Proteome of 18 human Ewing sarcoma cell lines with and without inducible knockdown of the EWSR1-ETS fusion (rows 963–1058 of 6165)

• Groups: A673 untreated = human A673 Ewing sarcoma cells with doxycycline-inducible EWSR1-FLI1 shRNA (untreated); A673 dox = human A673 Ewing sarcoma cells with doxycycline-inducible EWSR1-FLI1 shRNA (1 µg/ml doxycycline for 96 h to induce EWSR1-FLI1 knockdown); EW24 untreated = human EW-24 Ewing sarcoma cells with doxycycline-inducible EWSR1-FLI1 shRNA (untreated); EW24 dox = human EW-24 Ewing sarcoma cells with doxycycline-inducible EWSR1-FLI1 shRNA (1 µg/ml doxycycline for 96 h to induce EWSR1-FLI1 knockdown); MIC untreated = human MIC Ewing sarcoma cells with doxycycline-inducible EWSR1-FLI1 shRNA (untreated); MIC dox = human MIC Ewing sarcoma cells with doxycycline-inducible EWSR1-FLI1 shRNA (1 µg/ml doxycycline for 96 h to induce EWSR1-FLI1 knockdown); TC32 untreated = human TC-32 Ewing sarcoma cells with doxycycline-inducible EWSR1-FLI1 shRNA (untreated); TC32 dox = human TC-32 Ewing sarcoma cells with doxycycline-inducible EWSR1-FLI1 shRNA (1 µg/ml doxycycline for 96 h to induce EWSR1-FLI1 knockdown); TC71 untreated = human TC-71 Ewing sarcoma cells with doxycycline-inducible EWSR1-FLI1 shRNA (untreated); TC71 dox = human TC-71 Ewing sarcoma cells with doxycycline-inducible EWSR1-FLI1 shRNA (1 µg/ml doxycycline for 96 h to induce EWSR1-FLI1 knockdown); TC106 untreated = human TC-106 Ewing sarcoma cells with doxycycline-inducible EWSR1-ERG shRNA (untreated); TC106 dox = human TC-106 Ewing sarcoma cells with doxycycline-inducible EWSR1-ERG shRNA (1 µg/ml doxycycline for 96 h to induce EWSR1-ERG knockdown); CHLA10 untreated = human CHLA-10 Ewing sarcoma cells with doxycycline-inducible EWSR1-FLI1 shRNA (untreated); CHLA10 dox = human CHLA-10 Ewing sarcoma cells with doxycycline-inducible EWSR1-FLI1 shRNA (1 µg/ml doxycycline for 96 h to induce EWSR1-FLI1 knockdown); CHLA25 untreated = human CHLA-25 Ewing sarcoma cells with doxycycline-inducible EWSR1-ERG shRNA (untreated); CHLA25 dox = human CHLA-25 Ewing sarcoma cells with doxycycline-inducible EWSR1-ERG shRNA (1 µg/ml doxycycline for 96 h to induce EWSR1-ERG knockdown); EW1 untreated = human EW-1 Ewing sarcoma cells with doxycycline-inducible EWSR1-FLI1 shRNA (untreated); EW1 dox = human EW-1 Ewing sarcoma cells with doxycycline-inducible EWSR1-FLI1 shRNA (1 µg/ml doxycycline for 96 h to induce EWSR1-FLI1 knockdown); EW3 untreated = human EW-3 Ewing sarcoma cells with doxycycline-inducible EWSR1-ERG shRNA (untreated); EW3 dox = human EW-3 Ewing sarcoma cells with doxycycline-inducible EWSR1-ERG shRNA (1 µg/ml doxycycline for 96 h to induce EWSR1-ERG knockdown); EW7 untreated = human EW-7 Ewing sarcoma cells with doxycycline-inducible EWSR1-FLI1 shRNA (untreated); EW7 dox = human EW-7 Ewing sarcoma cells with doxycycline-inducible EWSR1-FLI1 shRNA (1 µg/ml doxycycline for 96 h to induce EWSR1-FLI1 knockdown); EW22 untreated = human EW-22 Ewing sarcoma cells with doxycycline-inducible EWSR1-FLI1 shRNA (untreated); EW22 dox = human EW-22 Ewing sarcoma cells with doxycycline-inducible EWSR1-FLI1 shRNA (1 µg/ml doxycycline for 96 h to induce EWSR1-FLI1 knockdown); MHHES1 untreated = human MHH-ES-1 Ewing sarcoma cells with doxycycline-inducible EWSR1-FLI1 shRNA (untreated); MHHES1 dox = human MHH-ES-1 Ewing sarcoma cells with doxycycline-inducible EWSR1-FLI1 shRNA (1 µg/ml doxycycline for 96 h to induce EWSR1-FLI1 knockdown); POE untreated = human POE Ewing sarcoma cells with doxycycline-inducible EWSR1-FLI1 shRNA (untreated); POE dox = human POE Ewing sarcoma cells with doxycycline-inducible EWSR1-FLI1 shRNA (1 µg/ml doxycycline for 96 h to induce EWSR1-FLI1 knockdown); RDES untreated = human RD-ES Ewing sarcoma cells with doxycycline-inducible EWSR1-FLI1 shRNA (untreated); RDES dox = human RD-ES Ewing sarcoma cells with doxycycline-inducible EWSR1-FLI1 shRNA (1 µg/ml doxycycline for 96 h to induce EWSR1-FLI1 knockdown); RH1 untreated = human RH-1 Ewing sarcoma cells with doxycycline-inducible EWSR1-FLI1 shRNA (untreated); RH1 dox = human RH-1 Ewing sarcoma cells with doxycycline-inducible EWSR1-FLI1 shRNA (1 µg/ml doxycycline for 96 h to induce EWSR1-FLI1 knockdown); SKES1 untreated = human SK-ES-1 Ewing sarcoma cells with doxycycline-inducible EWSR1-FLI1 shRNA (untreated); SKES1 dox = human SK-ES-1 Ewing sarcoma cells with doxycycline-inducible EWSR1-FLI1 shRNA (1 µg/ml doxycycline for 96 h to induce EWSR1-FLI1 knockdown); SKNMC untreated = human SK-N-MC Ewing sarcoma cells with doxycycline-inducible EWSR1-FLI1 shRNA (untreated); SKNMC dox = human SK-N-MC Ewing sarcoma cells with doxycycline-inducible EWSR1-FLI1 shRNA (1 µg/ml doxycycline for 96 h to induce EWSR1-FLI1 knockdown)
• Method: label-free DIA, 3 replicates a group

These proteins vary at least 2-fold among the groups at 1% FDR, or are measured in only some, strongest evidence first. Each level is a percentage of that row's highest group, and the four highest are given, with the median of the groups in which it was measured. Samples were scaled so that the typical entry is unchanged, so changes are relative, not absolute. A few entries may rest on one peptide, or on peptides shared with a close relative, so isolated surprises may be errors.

• REPS1 (RalBP1-associated Eps domain-containing protein 1) [Q96D71]  EW22 untreated (100), SKNMC untreated (91), RH1 dox (83), EW22 dox (82), median of 36 (51)
• GSK3B (Glycogen synthase kinase-3 beta) [P49841]  POE dox (100), POE untreated (96), EW3 dox (92), RH1 dox (87), median of 36 (50)
• ALDH4A1 (Delta-1-pyrroline-5-carboxylate dehydrogenase, mitochondrial) [P30038]  CHLA10 untreated (100), MIC untreated (88), CHLA10 dox (87), CHLA25 dox (82), median of 34 (31)
• PREPL (Prolyl endopeptidase-like) [Q4J6C6]  RH1 dox (100), RH1 untreated (98), TC71 untreated (30), TC106 dox (28), median of 36 (16)
• CCDC137 (Coiled-coil domain-containing protein 137) [Q6PK04]  TC71 untreated (100), EW1 dox (62), EW1 untreated (55), TC71 dox (55), median of 28 (29)
• TMEM161A (Transmembrane protein 161A) [Q9NX61]  EW1 dox (100), EW1 untreated (100), RH1 untreated (78), RH1 dox (76), median of 36 (20)
• CGAS (Cyclic GMP-AMP synthase) [Q8N884]  TC71 untreated (100), TC71 dox (37), RDES dox (9), RDES untreated (8), median of 20 (4)
• YIPF6 (Protein YIPF6) [Q96EC8]  MIC dox (100), TC32 dox (99), MIC untreated (91), A673 dox (90), median of 34 (24)
• DNAJC5 (DnaJ homolog subfamily C member 5) [Q9H3Z4]  EW7 dox (100), EW7 untreated (77), MIC dox (50), EW22 dox (44), median of 36 (25)
• VCL (Vinculin) [P18206]  RDES dox (100), A673 dox (100), CHLA25 dox (99), EW3 dox (85), median of 36 (31)
• PIP5K1A (Phosphatidylinositol 4-phosphate 5-kinase type-1 alpha) [Q99755]  EW3 dox (100), CHLA10 dox (91), SKES1 dox (87), SKES1 untreated (85), median of 30 (29)
• DDX49 (Probable ATP-dependent RNA helicase DDX49) [Q9Y6V7]  EW1 untreated (100), TC71 untreated (97), TC71 dox (83), EW1 dox (80), median of 36 (34)
• CGNL1 (Cingulin-like protein 1) [Q0VF96]  TC32 untreated (100), TC32 dox (87), TC71 untreated (75), TC71 dox (57), median of 28 (9)
• HS6ST2 (Heparan-sulfate 6-O-sulfotransferase 2) [Q96MM7]  POE untreated (100), POE dox (88), MHHES1 dox (84), A673 dox (59), median of 36 (25)
• UGDH (UDP-glucose 6-dehydrogenase) [O60701]  RDES dox (100), EW7 dox (99), A673 dox (92), RDES untreated (76), median of 36 (33)
• PEX10 (Peroxisome biogenesis factor 10) [O60683]  EW3 dox (100), EW3 untreated (88), EW22 dox (75), CHLA25 dox (74), median of 34 (46)
• GAN (Gigaxonin) [Q9H2C0]  RDES dox (100), RDES untreated (50), MHHES1 dox (15), EW7 untreated (11), median of 12 (7)
• PACS1 (Phosphofurin acidic cluster sorting protein 1) [Q6VY07]  A673 dox (100), A673 untreated (56), TC32 dox (54), EW7 dox (51), median of 32 (18)
• AGA (N(4)-(beta-N-acetylglucosaminyl)-L-asparaginase) [P20933]  EW3 dox (100), TC32 dox (90), EW3 untreated (84), TC32 untreated (70), median of 34 (19)
• AHNAK2 (Protein AHNAK2) [Q8IVF2]  RDES untreated (100), RDES dox (88), TC32 dox (66), TC32 untreated (65), median of 36 (14)
• CPVL (Probable serine carboxypeptidase CPVL) [Q9H3G5]  EW1 dox (100), CHLA25 dox (97), EW3 dox (94), EW24 dox (77), median of 34 (41)
• RBMXL1 (RNA binding motif protein, X-linked-like-1) [Q96E39]  EW22 dox (100), POE dox (77), EW22 untreated (72), POE untreated (64), median of 36 (37)
• DPY30 (Protein dpy-30 homolog) [Q9C005]  TC106 untreated (100), TC106 dox (93), EW7 dox (86), TC71 dox (76), median of 36 (23)
• LRSAM1 (E3 ubiquitin-protein ligase LRSAM1) [Q6UWE0]  POE untreated (100), POE dox (94), EW3 dox (74), SKES1 dox (73), median of 36 (36)
• TMEM70 (Transmembrane protein 70, mitochondrial) [Q9BUB7]  SKNMC untreated (100), SKNMC dox (70), TC106 untreated (64), EW1 untreated (51), median of 36 (26)
• PPIB (Peptidyl-prolyl cis-trans isomerase B) [P23284]  A673 dox (100), TC71 dox (95), RDES dox (91), EW22 dox (89), median of 36 (35)
• TRIM25 (E3 ubiquitin/ISG15 ligase TRIM25) [Q14258]  MHHES1 untreated (100), MHHES1 dox (89), POE untreated (85), EW7 untreated (60), median of 36 (17)
• DOLPP1 (Dolichyldiphosphatase 1) [Q86YN1]  POE untreated (100), RDES dox (84), RDES untreated (76), POE dox (74), median of 36 (28)
• PI4KB (Phosphatidylinositol 4-kinase beta) [Q9UBF8]  SKES1 untreated (100), SKES1 dox (96), CHLA10 untreated (86), TC32 untreated (86), median of 28 (39)
• ATR (Serine/threonine-protein kinase ATR) [Q13535]  MHHES1 dox (100), SKNMC dox (81), MHHES1 untreated (80), EW3 dox (77), median of 16 (51)
• IMPDH1 (Inosine-5'-monophosphate dehydrogenase 1) [P20839]  CHLA10 untreated (100), RH1 untreated (77), RH1 dox (73), CHLA10 dox (51), median of 36 (32)
• PPIP5K2 (Inositol hexakisphosphate and diphosphoinositol-pentakisphosphate kinase 2) [O43314]  EW3 dox (100), A673 dox (99), RDES dox (99), EW3 untreated (83), median of 32 (14)
• OXCT1 (Succinyl-CoA:3-ketoacid coenzyme A transferase 1, mitochondrial) [P55809]  EW24 untreated (100), EW24 dox (96), EW3 dox (80), TC32 untreated (79), median of 34 (33)
• MEN1 (Menin) [O00255]  MHHES1 dox (100), A673 dox (92), EW22 dox (91), MHHES1 untreated (84), median of 36 (41)
• CRYZ (Quinone oxidoreductase) [Q08257]  SKES1 dox (100), SKES1 untreated (58), MHHES1 dox (58), MHHES1 untreated (54), median of 36 (34)
• MAP2K6 (Dual specificity mitogen-activated protein kinase kinase 6) [P52564]  POE dox (100), TC106 untreated (96), TC106 dox (92), POE untreated (85), median of 32 (42)
• ACTB (Actin, cytoplasmic 1) [P60709]  RDES dox (100), RDES untreated (96), RH1 dox (88), RH1 untreated (85), median of 36 (33)
• HLTF (Helicase-like transcription factor) [Q14527]  EW1 untreated (100), MIC untreated (94), EW1 dox (82), MIC dox (76), median of 30 (17)
• H6PD (GDH/6PGL endoplasmic bifunctional protein) [O95479]  EW22 dox (100), EW22 untreated (75), SKNMC dox (59), SKES1 dox (52), median of 26 (23)
• LMO7 (LIM domain only protein 7) [Q8WWI1]  MHHES1 dox (100), A673 dox (67), TC32 dox (59), RDES dox (53), median of 34 (25)
• ETFDH (Electron transfer flavoprotein-ubiquinone oxidoreductase, mitochondrial) [Q16134]  EW7 dox (100), SKES1 dox (91), SKES1 untreated (71), EW7 untreated (62), median of 30 (21)
• SGPL1 (Sphingosine-1-phosphate lyase 1) [O95470]  RDES dox (100), EW7 untreated (58), EW7 dox (55), RDES untreated (54), median of 34 (18)
• CDK2 (Cyclin-dependent kinase 2) [P24941]  POE untreated (100), EW7 untreated (80), EW24 untreated (65), POE dox (62), median of 36 (38)
• DNMT3A (DNA (cytosine-5)-methyltransferase 3A) [Q9Y6K1]  EW7 untreated (100), TC106 dox (96), TC71 dox (76), SKES1 dox (75), median of 36 (42)
• RFC5 (Replication factor C subunit 5) [P40937]  CHLA25 dox (100), CHLA25 untreated (92), EW7 dox (92), EW7 untreated (64), median of 36 (29)
• GALNT7 (N-acetylgalactosaminyltransferase 7) [Q86SF2]  RDES dox (100), TC106 untreated (76), RDES untreated (71), EW7 untreated (66), median of 36 (32)
• KGD4 (Alpha-ketoglutarate dehydrogenase component 4) [P82909]  SKNMC dox (100), EW7 dox (83), SKNMC untreated (81), CHLA10 untreated (58), median of 36 (25)
• TMEM222 (Transmembrane protein 222) [Q9H0R3]  EW7 untreated (100), POE untreated (88), EW7 dox (81), RDES dox (80), median of 28 (51)
• SQSTM1 (Sequestosome-1) [Q13501]  RDES dox (100), RDES untreated (81), MHHES1 dox (42), TC71 untreated (34), median of 32 (19)
• POGLUT1 (Protein O-glucosyltransferase 1) [Q8NBL1]  RH1 untreated (100), TC32 untreated (71), RH1 dox (69), TC32 dox (65), median of 32 (43)
• ACTN1 (Alpha-actinin-1) [P12814]  RDES dox (100), A673 dox (67), RDES untreated (64), A673 untreated (36), median of 36 (15)
• SUCLG2 (Succinate--CoA ligase [GDP-forming] subunit beta, mitochondrial) [Q96I99]  MIC dox (100), MIC untreated (96), TC106 dox (80), TC106 untreated (68), median of 36 (40)
• G6PD (Glucose-6-phosphate 1-dehydrogenase) [P11413]  A673 dox (100), CHLA25 dox (68), RDES dox (52), CHLA25 untreated (49), median of 36 (18)
• SMAD2 (Mothers against decapentaplegic homolog 2) [Q15796]  EW24 untreated (100), EW24 dox (97), SKNMC dox (96), SKNMC untreated (74), median of 36 (26)
• TOR1AIP2 (Torsin-1A-interacting protein 2) [Q8NFQ8]  RDES untreated (100), A673 untreated (98), RDES dox (98), TC32 untreated (98), median of 36 (53)
• GATD1 (Glutamine amidotransferase-like class 1 domain-containing protein 1) [Q8NB37]  CHLA25 untreated (100), CHLA25 dox (69), POE untreated (55), POE dox (46), median of 18 (32)
• ADI1 (Acireductone dioxygenase) [Q9BV57]  SKNMC untreated (100), TC71 dox (99), MIC untreated (97), EW1 dox (97), median of 36 (40)
• SUMO2 (Small ubiquitin-related modifier 2) [P61956]  TC106 dox (100), TC106 untreated (64), MIC untreated (36), MIC dox (31), median of 36 (17)
• RBM45 (RNA-binding protein 45) [Q8IUH3]  MIC untreated (100), EW7 untreated (91), MIC dox (90), TC71 untreated (82), median of 36 (41)
• YTHDF1 (YTH domain-containing family protein 1) [Q9BYJ9]  EW7 untreated (100), EW7 dox (78), POE untreated (67), POE dox (67), median of 32 (39)
• GCA (Grancalcin) [P28676]  EW3 untreated (100), TC106 untreated (86), EW3 dox (84), TC106 dox (75), median of 30 (52)
• EMP3 (Epithelial membrane protein 3) [P54852]  EW7 dox (100), A673 dox (71), TC106 untreated (67), CHLA10 untreated (60), median of 34 (25)
• CPNE3 (Copine-3) [O75131]  RH1 untreated (100), RH1 dox (98), EW7 untreated (86), CHLA10 untreated (86), median of 36 (47)
• ATP6V0A2 (V-type proton ATPase 116 kDa subunit a 2) [Q9Y487]  SKES1 untreated (100), A673 untreated (89), SKES1 dox (89), A673 dox (78), median of 32 (17)
• ATXN3 (Ataxin-3) [P54252]  RDES dox (100), A673 dox (77), EW1 dox (76), A673 untreated (68), median of 30 (17)
• TMT1A (Thiol S-methyltransferase TMT1A) [Q9H8H3]  MIC dox (100), EW7 dox (91), MIC untreated (80), POE untreated (62), median of 30 (27)
• DOCK5 (Dedicator of cytokinesis protein 5) [Q9H7D0]  A673 dox (100), TC106 dox (85), A673 untreated (82), TC106 untreated (70), median of 30 (18)
• SCD (Stearoyl-CoA desaturase) [O00767]  TC71 untreated (100), EW1 untreated (73), MHHES1 untreated (63), A673 untreated (45), median of 36 (30)
• SHTN1 (Shootin-1) [A0MZ66]  EW7 untreated (100), RH1 dox (94), EW7 dox (71), RH1 untreated (67), median of 34 (21)
• MANF (Mesencephalic astrocyte-derived neurotrophic factor) [P55145]  EW22 dox (100), EW3 dox (93), MIC dox (89), EW22 untreated (88), median of 36 (29)
• MRC2 (C-type mannose receptor 2) [Q9UBG0]  RH1 dox (100), RH1 untreated (99), A673 dox (67), A673 untreated (46), median of 32 (23)
• PICALM (Phosphatidylinositol-binding clathrin assembly protein) [Q13492]  MHHES1 dox (100), A673 dox (87), RDES dox (78), A673 untreated (75), median of 36 (37)
• POLR1G (DNA-directed RNA polymerase I subunit RPA34) [O15446]  A673 untreated (100), EW1 untreated (97), TC71 untreated (77), A673 dox (72), median of 36 (32)
• PCYT2 (Ethanolamine-phosphate cytidylyltransferase) [Q99447]  SKNMC untreated (100), SKNMC dox (95), TC32 dox (72), TC32 untreated (71), median of 30 (19)
• CYP51A1 (Lanosterol 14-alpha demethylase) [Q16850]  TC71 untreated (100), TC32 dox (64), TC71 dox (63), EW3 dox (58), median of 36 (32)
• SVIL (Supervillin) [O95425]  EW3 dox (100), MHHES1 dox (93), EW3 untreated (52), MHHES1 untreated (40), median of 30 (16)
• PCDH7 (Protocadherin-7) [O60245]  A673 dox (100), A673 untreated (40), RDES untreated (31), EW1 dox (19), median of 16 (5)
• LSM1 (U6 snRNA-associated Sm-like protein LSm1) [O15116]  TC106 dox (100), TC106 untreated (91), POE untreated (44), POE dox (33), median of 34 (20)
• KBTBD11 (Kelch repeat and BTB domain-containing protein 11) [O94819]  EW1 dox (100), EW1 untreated (88), TC32 untreated (68), SKES1 untreated (60), median of 30 (37)
• JPT2 (Jupiter microtubule associated homolog 2) [Q9H910]  CHLA25 untreated (100), TC106 untreated (46), TC32 untreated (39), A673 dox (39), median of 36 (19)
• GNAS (Guanine nucleotide-binding protein G(s) subunit alpha isoforms XLas) [Q5JWF2]  EW7 dox (100), TC32 dox (79), CHLA25 dox (74), CHLA25 untreated (72), median of 36 (23)
• CCNT1 (Cyclin-T1) [O60563]  EW7 dox (100), EW7 untreated (85), RDES untreated (82), A673 dox (73), median of 36 (20)
• DFFA (DNA fragmentation factor subunit alpha) [O00273]  SKES1 dox (100), EW22 dox (95), EW22 untreated (89), SKES1 untreated (86), median of 36 (51)
• PDK3 ([Pyruvate dehydrogenase (acetyl-transferring)] kinase isozyme 3, mitochondrial) [Q15120]  EW22 dox (100), EW22 untreated (49), MIC dox (35), MIC untreated (28), median of 12 (18)
• HSP90AA5P (Putative heat shock protein HSP 90-alpha A5) [Q58FG0]  MIC dox (100), TC71 untreated (83), MIC untreated (71), EW24 dox (54), median of 34 (24)
• CKAP4 (Cytoskeleton-associated protein 4) [Q07065]  POE untreated (100), MHHES1 dox (96), POE dox (93), A673 dox (63), median of 36 (26)
• PAPSS2 (Bifunctional 3'-phosphoadenosine 5'-phosphosulfate synthase 2) [O95340]  RDES dox (100), EW7 dox (75), A673 dox (66), MHHES1 dox (53), median of 34 (20)
• CFL2 (Cofilin-2) [Q9Y281]  RDES dox (100), RDES untreated (74), A673 untreated (64), A673 dox (61), median of 36 (32)
• PDLIM7 (PDZ and LIM domain protein 7) [Q9NR12]  RDES untreated (100), TC106 dox (99), RDES dox (96), A673 dox (93), median of 36 (36)
• KYAT3 (Kynurenine--oxoglutarate transaminase 3) [Q6YP21]  CHLA10 dox (100), CHLA10 untreated (97), EW22 dox (76), SKES1 untreated (68), median of 36 (26)
• HMGN5 (High mobility group nucleosome-binding domain-containing protein 5) [P82970]  MIC untreated (100), MIC dox (93), SKNMC dox (72), CHLA25 untreated (53), median of 36 (19)
• NFU1 (NFU1 iron-sulfur cluster scaffold homolog, mitochondrial) [Q9UMS0]  RH1 dox (100), TC32 untreated (82), TC32 dox (81), RH1 untreated (81), median of 34 (36)
• SIRT1 (NAD-dependent protein deacetylase sirtuin-1) [Q96EB6]  EW7 dox (100), EW7 untreated (85), MHHES1 untreated (79), A673 untreated (75), median of 36 (40)
• EML4 (Echinoderm microtubule-associated protein-like 4) [Q9HC35]  RH1 dox (100), RH1 untreated (85), TC71 dox (58), MIC untreated (55), median of 36 (32)
• CADPS2 (Calcium-dependent secretion activator 2) [Q86UW7]  CHLA10 untreated (100), CHLA10 dox (78), TC106 untreated (64), TC106 dox (52), median of 18 (17)
• LIMA1 (LIM domain and actin-binding protein 1) [Q9UHB6]  MHHES1 dox (100), POE dox (72), A673 dox (48), CHLA10 dox (40), median of 36 (17)